Small molecules in mouse brain, galea and periprosthetic tissue homogenates during Staphylococcus aureus biofilm infection (HILIC negative mode)

Male and female C57BL/6J mice received one of two Staphylococcus aureus USA300 biofilm infections. In the craniotomy model, a skull bone flap was briefly exposed to bacteria and then put back in place. In the prosthetic joint model, a nickel-titanium wire was inserted into the femoral canal and bacteria were inoculated at its tip. Brain and galea (the scalp tissue over the skull) from craniotomy mice, and tissue around the implant from joint-infection mice, were homogenized at 3, 7 and 14 days after infection, and the cleared supernatants were extracted in methanol for metabolite profiling.

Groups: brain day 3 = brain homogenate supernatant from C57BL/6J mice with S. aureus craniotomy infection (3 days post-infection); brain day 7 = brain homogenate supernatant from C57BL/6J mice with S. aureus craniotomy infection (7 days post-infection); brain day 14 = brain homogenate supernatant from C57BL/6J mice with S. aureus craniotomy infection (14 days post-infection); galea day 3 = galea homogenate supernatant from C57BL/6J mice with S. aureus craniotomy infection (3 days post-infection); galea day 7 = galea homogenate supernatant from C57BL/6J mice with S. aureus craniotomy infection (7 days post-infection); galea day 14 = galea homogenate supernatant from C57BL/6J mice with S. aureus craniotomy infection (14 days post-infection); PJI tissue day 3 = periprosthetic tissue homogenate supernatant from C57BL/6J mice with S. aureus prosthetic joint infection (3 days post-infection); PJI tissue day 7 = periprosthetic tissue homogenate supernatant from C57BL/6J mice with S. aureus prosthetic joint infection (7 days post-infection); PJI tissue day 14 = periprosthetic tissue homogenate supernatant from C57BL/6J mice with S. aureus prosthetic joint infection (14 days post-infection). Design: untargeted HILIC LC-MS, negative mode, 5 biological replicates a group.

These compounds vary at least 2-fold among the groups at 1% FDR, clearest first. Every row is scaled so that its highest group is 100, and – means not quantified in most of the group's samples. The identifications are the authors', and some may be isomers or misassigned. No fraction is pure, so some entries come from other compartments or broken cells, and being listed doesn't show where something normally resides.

Molecule,brain day 3,brain day 7,brain day 14,galea day 3,galea day 7,galea day 14,PJI tissue day 3,PJI tissue day 7,PJI tissue day 14
N-Acetylaspartic acid,85,100,76,2,<1,5,<1,<1,<1
5-Aminolevulinic acid,70,100,84,2,<1,4,<1,<1,1
Uridine,86,100,67,4,8,16,3,10,6
Phosphodimethylethanolamine,61,100,69,6,5,5,2,16,15
Glutamine,78,100,77,20,14,19,12,22,20
Aconitic acid,97,100,89,10,5,10,7,16,21
gamma-Glu-Gln,83,100,62,25,10,7,15,15,18
Docosahexaenoic acid,41,100,43,11,11,10,9,4,7
CDP-choline,78,100,62,15,19,17,9,56,53
Arachidonic acid,76,100,71,15,25,23,10,8,14
Fructosylglycine,22,15,6,27,18,11,13,100,81
AMP,42,62,40,100,13,9,52,90,46
Anserine,85,100,85,12,7,12,15,15,22
3-Hydroxyoctanoic acid,80,100,98,43,15,25,25,33,40
Thymine,30,26,24,78,58,43,50,85,100
Maleic acid,87,100,66,18,13,21,16,21,20
LPE 20:4,92,100,75,27,32,25,30,14,23
Heptanoic acid,73,100,73,63,20,51,80,62,69
Glutaric acid,73,88,67,35,28,38,32,91,100
Asparagine,79,89,56,65,55,48,36,100,95
Hippuric acid,56,61,45,96,40,68,100,38,46
Benzoic acid,33,60,38,100,14,32,19,15,19
Isovaleric acid,100,92,75,58,24,73,63,61,86
Galacturonic acid,47,39,33,65,20,100,76,89,77
12-HHT,56,100,89,31,31,47,23,26,22
Taurine,65,100,69,35,36,34,23,50,45
Myristoleic acid,33,44,27,58,46,57,49,100,85
Pentadecanoic acid,38,46,37,97,100,95,94,43,54
Linalyl acetate,59,85,56,61,49,100,39,83,73
Palmitelaidic acid,51,56,35,70,62,66,90,100,97
Succinic acid,58,61,50,97,48,100,95,66,87

N-acetylaspartic acid, a neuron-derived metabolite, is far higher in brain than in galea or periprosthetic tissue, as are docosahexaenoic acid and arachidonic acid, which fits the lipid-rich, neuron-dense brain; anserine is also far higher in brain. Fructosylglycine and CDP-choline rise in periprosthetic tissue at the later time points. In brain, many unrelated molecules are all highest at day 7, so part of that time trend may reflect overall sample signal rather than specific metabolic change.